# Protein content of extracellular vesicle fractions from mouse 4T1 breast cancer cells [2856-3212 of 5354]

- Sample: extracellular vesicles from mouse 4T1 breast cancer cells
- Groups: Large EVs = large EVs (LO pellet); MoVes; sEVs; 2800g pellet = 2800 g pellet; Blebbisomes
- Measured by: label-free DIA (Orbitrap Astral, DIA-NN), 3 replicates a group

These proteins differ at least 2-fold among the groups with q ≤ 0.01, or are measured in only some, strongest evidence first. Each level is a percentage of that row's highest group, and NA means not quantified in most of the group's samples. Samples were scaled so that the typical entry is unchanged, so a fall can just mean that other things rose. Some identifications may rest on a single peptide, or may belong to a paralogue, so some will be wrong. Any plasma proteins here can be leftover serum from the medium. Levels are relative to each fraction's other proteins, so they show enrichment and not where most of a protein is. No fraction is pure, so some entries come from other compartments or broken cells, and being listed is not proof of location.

symbol,protein_name,Large EVs,MoVes,sEVs,2800g pellet,Blebbisomes
Ap1s1,AP-1 complex subunit sigma-1A,100,40,25,92,88
Arf5,ADP-ribosylation factor 5,62,15,100,43,46
Htr5b,5-hydroxytryptamine receptor 5B,17,NA,100,3,NA
Pdlim2,PDZ and LIM domain protein 2,100,66,20,34,61
Itga6,Integrin alpha-6,64,67,70,100,36
Sestd1,SEC14 domain and spectrin repeat-containing protein 1,53,44,100,15,73
Nherf2,Na(+)/H(+) exchange regulatory cofactor NHE-RF2,100,19,73,52,46
Cxcl1,Growth-regulated alpha protein,28,42,17,100,11
Gstz1,Maleylacetoacetate isomerase,74,23,33,39,100
Hsp90aa1,Heat shock protein HSP 90-alpha,84,31,50,100,61
Myef2,Myelin expression factor 2,100,NA,73,62,25
Sec23b,Protein transport protein Sec23B,100,29,46,81,49
Ptpn12,Tyrosine-protein phosphatase non-receptor type 12,86,19,100,24,82
Eva1c,Protein eva-1 homolog C,8,NA,100,NA,NA
Ube3c,Ubiquitin-protein ligase E3C,79,21,62,22,100
Xpr1,Solute carrier family 53 member 1,30,100,22,11,26
Msrb2,"Methionine-R-sulfoxide reductase B2, mitochondrial",14,78,NA,30,100
Cavin3,Caveolae-associated protein 3,50,NA,20,74,100
Celsr1,Cadherin EGF LAG seven-pass G-type receptor 1,73,100,66,92,21
Spon1,Spondin-1,11,NA,100,NA,NA
Tspo,Translocator protein,15,100,NA,28,62
Rab17,Ras-related protein Rab-17,100,NA,39,61,12
Lrrc57,Leucine-rich repeat-containing protein 57,58,42,100,36,28
Ddb1,DNA damage-binding protein 1,86,70,33,100,51
Tubb2b,Tubulin beta-2B chain,45,NA,100,14,29
Lrch1,Leucine-rich repeat and calponin homology domain-containing protein 1,100,19,66,52,61
Manea,"Glycoprotein endo-alpha-1,2-mannosidase",7,100,10,38,19
Rab21,Ras-related protein Rab-21,98,22,100,91,48
B4galt5,"Beta-1,4-galactosyltransferase 5",19,100,39,47,58
Aldh1b1,"Aldehyde dehydrogenase X, mitochondrial",67,13,100,64,20
Nid2,Nidogen-2,7,NA,100,NA,NA
Zdhhc6,Palmitoyltransferase ZDHHC6,42,64,13,71,100
Ect2,Protein ECT2,15,NA,23,NA,100
Oas3,2'-5'-oligoadenylate synthase 3,100,NA,30,34,16
Rab23,Ras-related protein Rab-23,38,45,100,20,45
Myd88,Myeloid differentiation primary response protein MyD88,46,NA,100,18,39
Tns3,Tensin-3,46,40,100,21,56
Plcb3,"1-phosphatidylinositol 4,5-bisphosphate phosphodiesterase beta-3",56,100,76,35,35
Nup133,Nuclear pore complex protein Nup133,62,15,91,100,100
Git1,ARF GTPase-activating protein GIT1,78,27,100,64,34
Fam91a1,Protein FAM91A1,100,26,78,58,62
Pnkd,Probable thioesterase PNKD,6,28,71,90,100
Dcps,m7GpppX diphosphatase,100,24,58,74,24
Vezt,Vezatin,31,NA,11,32,100
Lancl1,Glutathione S-transferase LANCL1,91,22,100,95,37
Psenen,Gamma-secretase subunit PEN-2,17,100,13,30,40
Mta3,Metastasis-associated protein MTA3,47,NA,100,23,8
Aldoa,Fructose-bisphosphate aldolase A,84,60,36,100,49
Nup50,Nuclear pore complex protein Nup50,40,100,28,18,9
Gsk3a,Glycogen synthase kinase-3 alpha,49,27,100,19,49
Nckap1,Nck-associated protein 1,51,31,100,45,35
Fam185a,Protein FAM185A,10,15,10,20,100
Spry1,Protein sprouty homolog 1,64,NA,100,89,20
Bag2,BAG family molecular chaperone regulator 2,100,16,79,55,60
Bzw2,eIF5-mimic protein 1,100,22,61,73,87
Adgrl2,Adhesion G protein-coupled receptor L2,42,63,100,56,28
Afap1,Actin filament-associated protein 1,100,24,43,53,93
Anp32a,Acidic leucine-rich nuclear phosphoprotein 32 family member A,85,24,95,100,38
Arhgef38,Rho guanine nucleotide exchange factor 38,100,45,40,76,18
Ccm2,Cerebral cavernous malformations protein 2 homolog,13,21,100,NA,20
Ago2,Protein argonaute-2,100,21,37,100,50
Gnl1,Guanine nucleotide-binding protein-like 1,100,19,96,37,86
Dhrs7,Dehydrogenase/reductase SDR family member 7,56,100,8,95,38
H1-1,Histone H1.1,NA,NA,100,12,NA
Atp6v1a,V-type proton ATPase catalytic subunit A,79,34,57,100,79
Poldip3,Polymerase delta-interacting protein 3,18,16,100,17,13
Wdr43,WD repeat-containing protein 43,60,12,100,82,45
Uchl5,Ubiquitin carboxyl-terminal hydrolase isozyme L5,100,18,80,47,99
Ddt,D-dopachrome decarboxylase,16,100,34,37,NA
St3gal6,"Type 2 lactosamine alpha-2,3-sialyltransferase",29,100,82,77,17
Ckap5,Cytoskeleton-associated protein 5,95,31,54,76,100
Nop2,28S rRNA (cytosine-C(5))-methyltransferase,47,NA,100,57,36
Abhd1,Protein ABHD1,32,95,10,31,100
Ddx1,ATP-dependent RNA helicase DDX1,100,28,89,41,65
Myo1d,Unconventional myosin-Id,100,48,56,32,75
Cnnm4,Metal transporter CNNM4,69,73,34,37,100
Rsu1,Ras suppressor protein 1,35,64,100,41,29
Vamp5,Vesicle-associated membrane protein 5,24,33,100,24,14
Csnk1a1,Casein kinase I isoform alpha,49,30,100,35,55
Wipi1,WD repeat domain phosphoinositide-interacting protein 1,86,11,100,51,53
Dstn,Destrin,100,32,72,64,78
Vcam1,Vascular cell adhesion protein 1,33,100,55,40,34
Deptor,DEP domain-containing mTOR-interacting protein,43,25,100,22,18
Polr1c,DNA-directed RNA polymerases I and III subunit RPAC1,48,NA,100,19,48
Ckb,Creatine kinase B-type,11,100,40,17,39
Phldb1,Pleckstrin homology-like domain family B member 1,27,29,100,16,42
Pus7,Pseudouridylate synthase 7 homolog,86,23,100,87,51
Glul,Glutamine synthetase,47,25,36,100,12
Q8BN57,Protein C3orf33 homolog,19,100,NA,95,96
Pgpep1,Pyroglutamyl-peptidase 1,100,NA,63,23,28
Ifi202,Interferon-activable protein 202,100,16,98,82,50
Snrpe,Small nuclear ribonucleoprotein E,96,17,68,100,44
Mgat5,"Alpha-1,6-mannosylglycoprotein 6-beta-N-acetylglucosaminyltransferase A",17,100,24,71,22
Tnpo2,Transportin-2,88,22,51,60,100
Ap2m1,AP-2 complex subunit mu,50,66,31,45,100
Chmp6,Charged multivesicular body protein 6,84,43,100,97,32
Glt8d1,Glycosyltransferase 8 domain-containing protein 1,21,100,40,65,34
Stx8,Syntaxin-8,28,100,92,39,69
Ddx10,Probable ATP-dependent RNA helicase DDX10,25,16,42,57,100
Rab5c,Ras-related protein Rab-5C,90,29,100,89,48
Hnrnph1,Heterogeneous nuclear ribonucleoprotein H,100,15,80,45,49
Xpo5,Exportin-5,77,24,80,24,100
Atr,Serine/threonine-protein kinase ATR,21,NA,100,11,33
Sephs1,"Selenide, water dikinase 1",100,17,30,92,28
Nudt4,Diphosphoinositol polyphosphate phosphohydrolase 2,84,17,100,62,56
Rrs1,Ribosome biogenesis regulatory protein homolog,47,NA,73,100,22
Ldah,Lipid droplet-associated hydrolase,45,41,13,36,100
Impdh1,Inosine-5'-monophosphate dehydrogenase 1,100,19,37,51,57
Pycr1,"Pyrroline-5-carboxylate reductase 1, mitochondrial",9,NA,NA,27,100
Mycbp,c-Myc-binding protein,64,NA,24,100,17
Tnks1bp1,182 kDa tankyrase-1-binding protein,69,21,42,39,100
Ociad2,OCIA domain-containing protein 2,11,36,NA,35,100
Tpt1,Translationally-controlled tumor protein,42,100,47,29,86
Camk2d,Calcium/calmodulin-dependent protein kinase type II subunit delta,100,17,79,63,31
Gramd4,GRAM domain-containing protein 4,49,32,21,73,100
Ckm,Creatine kinase M-type,17,NA,100,19,NA
Ahsa1,Activator of 90 kDa heat shock protein ATPase homolog 1,95,32,47,51,100
Slc39a13,Zinc transporter ZIP13,20,52,NA,35,100
Bckdk,Branched-chain alpha-ketoacid dehydrogenase kinase,17,100,52,60,71
Fkrp,Ribitol 5-phosphate transferase FKRP,24,100,35,54,35
Kctd10,BTB/POZ domain-containing adapter for CUL3-mediated RhoA degradation protein 3,57,22,100,32,88
Atg3,Ubiquitin-like-conjugating enzyme ATG3,100,21,97,51,83
Man2a2,Alpha-mannosidase 2x,26,50,20,100,22
H2-L,"H-2 class I histocompatibility antigen, L-D alpha chain",34,100,64,56,47
Spc25,Kinetochore protein Spc25,34,NA,77,10,100
Ank3,Ankyrin-3,100,17,27,58,44
Oaf,Out at first protein homolog,32,47,94,100,25
Exoc7,Exocyst complex component 7,100,24,52,46,55
Timm17b,Mitochondrial import inner membrane translocase subunit Tim17-B,16,25,NA,100,79
Zyx,Zyxin,64,14,100,55,52
Ltbp1,Latent-transforming growth factor beta-binding protein 1,27,82,100,82,26
Map1s,Microtubule-associated protein 1S,100,6,54,71,44
Wdr6,tRNA (34-2'-O)-methyltransferase regulator WDR6,95,19,100,52,70
Dpys,Dihydropyrimidinase,NA,NA,19,NA,100
Apobr,Apolipoprotein B receptor,49,100,13,97,59
Dtx3l,E3 ubiquitin-protein ligase DTX3L,100,NA,60,28,15
Trappc4,Trafficking protein particle complex subunit 4,88,12,55,100,92
Gys1,"Glycogen [starch] synthase, muscle",71,21,100,62,61
Arhgap1,Rho GTPase-activating protein 1,75,40,34,84,100
Nol9,Polynucleotide 5'-hydroxyl-kinase NOL9,21,NA,100,23,27
Rab6a,Ras-related protein Rab-6A,100,25,89,68,86
Utp18,U3 small nucleolar RNA-associated protein 18 homolog,16,NA,100,41,31
Cyfip1,Cytoplasmic FMR1-interacting protein 1,63,36,100,46,41
Tmem245,Transmembrane protein 245,18,83,NA,100,49
Tmem177,Transmembrane protein 177,22,63,NA,72,100
Ltbp4,Latent-transforming growth factor beta-binding protein 4,20,45,31,100,15
Leprotl1,Leptin receptor overlapping transcript-like 1,23,100,18,38,29
Ctnna1,Catenin alpha-1,58,90,100,38,47
Psma4,Proteasome subunit alpha type-4,56,41,71,100,31
Slc16a1,Monocarboxylate transporter 1,60,100,41,57,29
Arf6,ADP-ribosylation factor 6,46,31,69,53,100
Impa2,Inositol monophosphatase 2,100,24,29,72,32
Prkacb,cAMP-dependent protein kinase catalytic subunit beta,100,22,84,58,39
Tk2,"Thymidine kinase 2, mitochondrial",14,26,NA,26,100
Wdr18,WD repeat-containing protein 18,17,NA,100,34,20
Fktn,Ribitol-5-phosphate transferase FKTN,15,100,24,58,NA
Slc39a11,Zinc transporter ZIP11,12,NA,NA,100,NA
Ap1m1,AP-1 complex subunit mu-1,90,59,28,100,85
Pmm2,Phosphomannomutase 2,100,20,82,55,61
Ctnnb1,Catenin beta-1,57,76,100,36,42
Dgat1,Diacylglycerol O-acyltransferase 1,28,61,NA,100,52
Rragc,Ras-related GTP-binding protein C,100,29,57,70,78
Gfpt1,Glutamine--fructose-6-phosphate aminotransferase [isomerizing] 1,100,10,78,39,79
Dnajc8,DnaJ homolog subfamily C member 8,61,19,25,38,100
Rmdn1,Regulator of microtubule dynamics protein 1,41,52,14,75,100
Tsnax,Translin-associated protein X,84,46,22,100,45
Pbld1,Phenazine biosynthesis-like domain-containing protein 1,11,NA,100,NA,NA
Ltbr,Tumor necrosis factor receptor superfamily member 3,11,100,20,15,13
Kctd5,BTB/POZ domain-containing protein KCTD5,52,26,15,100,42
Exoc1,Exocyst complex component 1,100,28,57,86,88
Sord,Sorbitol dehydrogenase,31,NA,100,NA,10
Paf1,RNA polymerase II-associated factor 1 homolog,48,NA,100,41,20
Gclm,Glutamate--cysteine ligase regulatory subunit,77,20,100,36,92
Gmppa,Mannose-1-phosphate guanylyltransferase regulatory subunit alpha,84,23,100,58,36
Card19,Caspase recruitment domain-containing protein 19,24,NA,NA,100,100
Fbxo2,F-box only protein 2,95,45,83,100,26
Pcmt1,Protein-L-isoaspartate(D-aspartate) O-methyltransferase,37,100,29,38,54
Slc25a14,Brain mitochondrial carrier protein 1,NA,100,NA,15,48
Smpd1,Sphingomyelin phosphodiesterase,47,100,12,72,42
Abhd14a,Protein ABHD14A,16,100,21,31,15
Eif4b,Eukaryotic translation initiation factor 4B,100,29,62,87,97
Pde5a,"cGMP-specific 3',5'-cyclic phosphodiesterase",7,NA,100,NA,NA
Tap1,Antigen peptide transporter 1,82,72,24,98,100
Tnip1,TNFAIP3-interacting protein 1,23,39,100,17,32
Scamp2,Secretory carrier-associated membrane protein 2,53,60,30,100,83
Arl2,ADP-ribosylation factor-like protein 2,53,24,45,26,100
Tbc1d1,TBC1 domain family member 1,100,14,54,56,45
Mib1,E3 ubiquitin-protein ligase MIB1,21,100,78,12,29
Slc25a44,Solute carrier family 25 member 44,20,100,NA,77,59
Cndp2,Cytosolic non-specific dipeptidase,100,27,45,90,58
Fggy,FGGY carbohydrate kinase domain-containing protein,82,39,38,100,28
Isg15,Ubiquitin-like protein ISG15,100,49,62,56,22
Znf512,Zinc finger protein 512,20,100,17,23,19
Pard3,Partitioning defective 3 homolog,40,61,100,28,90
RTRAF,"RNA transcription, translation and transport factor protein",100,23,53,90,47
Kpnb1,Importin subunit beta-1,71,44,33,93,100
Sigirr,Single Ig IL-1-related receptor,57,33,44,100,33
Prdx1,Peroxiredoxin-1,100,40,35,77,53
Arf3,ADP-ribosylation factor 3,63,35,100,49,70
Akt2,RAC-beta serine/threonine-protein kinase,92,NA,100,10,82
Cr1l,Complement component receptor 1-like protein,50,100,46,45,29
Rpusd3,Mitochondrial mRNA pseudouridine synthase Rpusd3,14,88,NA,69,100
Bag5,BAG family molecular chaperone regulator 5,48,31,100,38,29
Cope,Coatomer subunit epsilon,100,24,48,88,32
Ccdc88a,Girdin,15,100,17,23,16
Fpgs,"Folylpolyglutamate synthase, mitochondrial",12,54,17,23,100
Acad10,Acyl-CoA dehydrogenase family member 10,42,100,19,82,85
Phlda3,Pleckstrin homology-like domain family A member 3,14,18,100,NA,NA
Alcam,CD166 antigen,56,100,84,79,40
Nagk,N-acetyl-D-glucosamine kinase,84,19,100,57,38
Sfxn2,Sideroflexin-2,19,100,19,77,54
Depdc5,GATOR1 complex protein DEPDC5,17,15,73,100,13
Mmp14,Matrix metalloproteinase-14,36,59,100,48,84
Top1,DNA topoisomerase 1,19,17,100,25,12
Yif1b,Protein YIF1B,34,35,16,100,50
Rexo2,"Oligoribonuclease, mitochondrial",6,100,85,17,40
Hectd1,E3 ubiquitin-protein ligase HECTD1,100,28,70,55,81
Fcsk,L-fucose kinase,70,17,100,69,19
Neu1,Sialidase-1,23,38,18,32,100
Tbc1d10a,TBC1 domain family member 10A,100,49,78,17,69
Slc7a1,High affinity cationic amino acid transporter 1,36,63,100,29,59
Eef1e1,Eukaryotic translation elongation factor 1 epsilon-1,86,NA,33,100,60
Maea,E3 ubiquitin-protein transferase MAEA,50,NA,100,12,43
Psmb3,Proteasome subunit beta type-3,61,37,71,100,29
Flvcr1,Choline/ethanolamine transporter FLVCR1,26,24,100,35,18
Kifc3,Kinesin-like protein KIFC3,9,NA,36,NA,100
Me1,NADP-dependent malic enzyme,86,78,29,100,54
Phactr4,Phosphatase and actin regulator 4,42,70,100,23,42
Fmod,Fibromodulin,16,NA,100,18,NA
Eif4g1,Eukaryotic translation initiation factor 4 gamma 1,85,29,53,54,100
Nudcd1,NudC domain-containing protein 1,100,29,82,91,67
Mlf2,Myeloid leukemia factor 2,13,NA,100,NA,50
Snapin,SNARE-associated protein Snapin,84,12,27,100,47
Ppm1a,Protein phosphatase 1A,100,24,50,85,56
Krit1,Krev interaction trapped protein 1,21,35,100,8,27
Baz1b,Tyrosine-protein kinase BAZ1B,28,NA,100,32,15
Mmp9,Matrix metalloproteinase-9,39,100,80,41,35
Rhot2,Mitochondrial Rho GTPase 2,38,NA,9,100,53
Palld,Palladin,71,57,40,29,100
Rad50,DNA repair protein RAD50,90,10,100,32,57
Cux1,Protein CASP,52,97,27,100,21
Ctc1,CST complex subunit CTC1,46,NA,100,20,23
Lad1,Ladinin-1,77,25,19,53,100
Ctdspl,CTD small phosphatase-like protein,55,37,100,23,55
Pi4ka,Phosphatidylinositol 4-kinase alpha,81,42,100,31,89
Hat1,Histone acetyltransferase type B catalytic subunit,78,NA,100,23,100
Btf3,Transcription factor BTF3,57,19,32,100,33
Hsdl2,Hydroxysteroid dehydrogenase-like protein 2,26,38,7,46,100
Sppl2b,Signal peptide peptidase-like 2B,17,100,45,25,23
Pgp,Glycerol-3-phosphate phosphatase,100,15,36,84,46
Ece1,Endothelin-converting enzyme 1,44,100,36,81,58
Gna12,Guanine nucleotide-binding protein subunit alpha-12,26,30,100,19,30
Shc1,SHC-transforming protein 1,41,29,100,27,58
Fgfr2,Fibroblast growth factor receptor 2,20,26,100,25,16
Lypla2,Acyl-protein thioesterase 2,76,15,100,53,32
Arhgef1,Rho guanine nucleotide exchange factor 1,87,33,100,38,82
Psmb10,Proteasome subunit beta type-10,83,22,86,100,27
Snx5,Sorting nexin-5,100,26,47,87,56
Galk2,N-acetylgalactosamine kinase,91,NA,100,54,30
Ptgr1,Prostaglandin reductase 1,89,56,100,60,22
Hint2,Adenosine 5'-monophosphoramidase HINT2,21,21,NA,25,100
Ggps1,Geranylgeranyl pyrophosphate synthase,20,100,14,20,11
Cip2a,Protein CIP2A,100,23,84,37,100
Antxr1,Anthrax toxin receptor 1,7,NA,100,17,51
Yipf5,Protein YIPF5,28,22,23,100,32
Slc38a7,Sodium-coupled neutral amino acid transporter 7,25,100,31,62,42
Lrrc40,Leucine-rich repeat-containing protein 40,95,37,98,25,100
Nherf1,Na(+)/H(+) exchange regulatory cofactor NHE-RF1,100,41,47,58,31
Sema4c,Semaphorin-4C,27,100,53,81,31
Hspa14,Heat shock 70 kDa protein 14,100,27,49,32,48
Rab3a,Ras-related protein Rab-3A,9,NA,100,NA,NA
Manbal,Protein MANBAL,10,NA,NA,100,22
Sema4d,Semaphorin-4D,15,46,100,37,NA
Commd2,COMM domain-containing protein 2,100,17,49,86,78
Ppp2r5e,Serine/threonine-protein phosphatase 2A 56 kDa regulatory subunit epsilon isoform,100,28,72,98,86
Snrpd1,Small nuclear ribonucleoprotein Sm D1,100,26,81,92,34
Dtnbp1,Dysbindin,91,NA,22,100,25
St3gal1,"CMP-N-acetylneuraminate-beta-galactosamide-alpha-2,3-sialyltransferase 1",27,95,100,62,31
Msto1,Protein misato homolog 1,86,NA,100,33,43
Asap1,"Arf-GAP with SH3 domain, ANK repeat and PH domain-containing protein 1",100,30,65,69,56
Abraxas2,BRISC complex subunit Abraxas 2,100,7,60,92,30
Ptprm,Receptor-type tyrosine-protein phosphatase mu,NA,NA,6,NA,100
Fam110a,Protein FAM110A,17,NA,100,14,30
Smarcd2,SWI/SNF-related matrix-associated actin-dependent regulator of chromatin subfamily D member 2,43,NA,100,41,22
Epb41,Protein 4.1,27,51,100,26,26
Ubac1,Ubiquitin-associated domain-containing protein 1,60,17,72,100,16
Wdr82,WD repeat-containing protein 82,43,NA,100,25,24
Rer1,Protein RER1,40,80,33,100,82
Snrpa,U1 small nuclear ribonucleoprotein A,95,NA,38,100,26
Cebpz,CCAAT/enhancer-binding protein zeta,40,NA,100,18,71
Uprt,Uracil phosphoribosyltransferase homolog,100,18,79,60,29
Cd1d1,Antigen-presenting glycoprotein CD1d1,19,100,86,26,91
Erbin,Erbin,41,46,100,28,75
Pomt1,Protein O-mannosyl-transferase 1,21,100,37,28,45
Adck1,AarF domain-containing protein kinase 1,13,10,NA,33,100
Ap1s3,AP-1 complex subunit sigma-3,100,34,17,81,44
Tacc3,Transforming acidic coiled-coil-containing protein 3,54,35,100,15,58
Exosc4,Exosome complex component RRP41,100,NA,81,76,31
Srpk2,SRSF protein kinase 2,69,20,70,100,27
Gpt2,Alanine aminotransferase 2,18,42,NA,51,100
Trir,Telomerase RNA component interacting RNase,100,NA,31,99,23
Akr1b1,Aldo-keto reductase family 1 member B1,75,72,100,36,51
Map2k1,Dual specificity mitogen-activated protein kinase kinase 1,100,21,95,36,66
Gba2,Non-lysosomal glucosylceramidase,67,NA,14,100,22
Rhob,Rho-related GTP-binding protein RhoB,46,34,100,28,60
Cryab,Alpha-crystallin B chain,15,NA,100,NA,NA
Pnp,Purine nucleoside phosphorylase,81,100,35,79,41
Adprs,ADP-ribosylhydrolase ARH3,70,100,23,68,51
Mcm6,DNA replication licensing factor MCM6,63,NA,100,35,44
Cnot1,CCR4-NOT transcription complex subunit 1,100,18,71,66,69
Hikeshi,Protein Hikeshi,100,15,80,62,74
Yif1a,Protein YIF1A,25,22,19,100,55
Trub1,Pseudouridylate synthase TRUB1,28,100,17,14,60
Zdhhc9,Palmitoyltransferase ZDHHC9,26,100,77,35,62
Commd1,COMM domain-containing protein 1,76,12,39,100,31
Ezr,Ezrin,71,100,61,39,61
Snap29,Synaptosomal-associated protein 29,23,100,55,22,44
Spry2,Protein sprouty homolog 2,11,NA,100,11,23
Slc12a7,Solute carrier family 12 member 7,78,48,100,73,39
Ppp1r21,Protein phosphatase 1 regulatory subunit 21,100,16,51,71,41
Rpp25l,Ribonuclease P protein subunit p25-like protein,75,NA,100,81,22
Crnkl1,Crooked neck-like protein 1,7,100,15,10,12
Dhdds,Dehydrodolichyl diphosphate synthase complex subunit Dhdds,32,40,41,100,11
Jag2,Protein jagged-2,22,NA,100,6,4
Dnajb6,DnaJ homolog subfamily B member 6,45,63,99,28,100
Akap10,"A-kinase anchor protein 10, mitochondrial",51,NA,52,14,100
TCAIM,"T-cell activation inhibitor, mitochondrial",NA,NA,NA,9,100
Otud4,OTU domain-containing protein 4,61,NA,100,25,50
Araf,Serine/threonine-protein kinase A-Raf,100,36,87,18,93
Dab2,Disabled homolog 2,17,28,100,NA,40
Ptpn23,Tyrosine-protein phosphatase non-receptor type 23,77,32,100,44,47
Ptpre,Receptor-type tyrosine-protein phosphatase epsilon,43,31,100,20,44
Gpn3,GPN-loop GTPase 3,12,8,100,13,8
Akr1c6,Estradiol 17 beta-dehydrogenase 5,12,NA,100,12,11
Mrps14,Small ribosomal subunit protein uS14m,12,100,NA,13,95
Vps26b,Vacuolar protein sorting-associated protein 26B,100,22,53,71,70
Wnt7b,Protein Wnt-7b,15,36,100,18,25
Tubb1,Tubulin beta-1 chain,28,15,100,21,31
Abcc3,ATP-binding cassette sub-family C member 3,89,21,52,100,25
Celsr2,Cadherin EGF LAG seven-pass G-type receptor 2,18,100,45,21,20
Herc2,E3 ubiquitin-protein ligase HERC2,17,100,47,25,18
Stat1,Signal transducer and activator of transcription 1,100,36,96,23,65
Abcc4,ATP-binding cassette sub-family C member 4,100,44,35,76,88
Sfxn5,Sideroflexin-5,21,82,NA,100,93
Uba2,SUMO-activating enzyme subunit 2,77,9,100,37,36
Strn3,Striatin-3,92,35,100,80,42
Gaa,Lysosomal alpha-glucosidase,27,29,33,67,100
Lpar1,Lysophosphatidic acid receptor 1,20,NA,100,39,78
Pdgfra,Platelet-derived growth factor receptor alpha,17,NA,100,10,NA
Pgm3,Phosphoacetylglucosamine mutase,100,21,42,74,54
Lpar2,Lysophosphatidic acid receptor 2,13,NA,100,19,11
Tmem184a,Transmembrane protein 184A,78,NA,15,100,55
Derl2,Derlin-2,31,49,NA,71,100
Rtkn,Rhotekin,100,NA,89,21,83
Sh3bgrl2,SH3 domain-binding glutamic acid-rich-like protein 2,84,100,21,92,55
Uroc1,Urocanate hydratase,24,NA,100,NA,15
Mylk,"Myosin light chain kinase, smooth muscle",11,NA,100,NA,82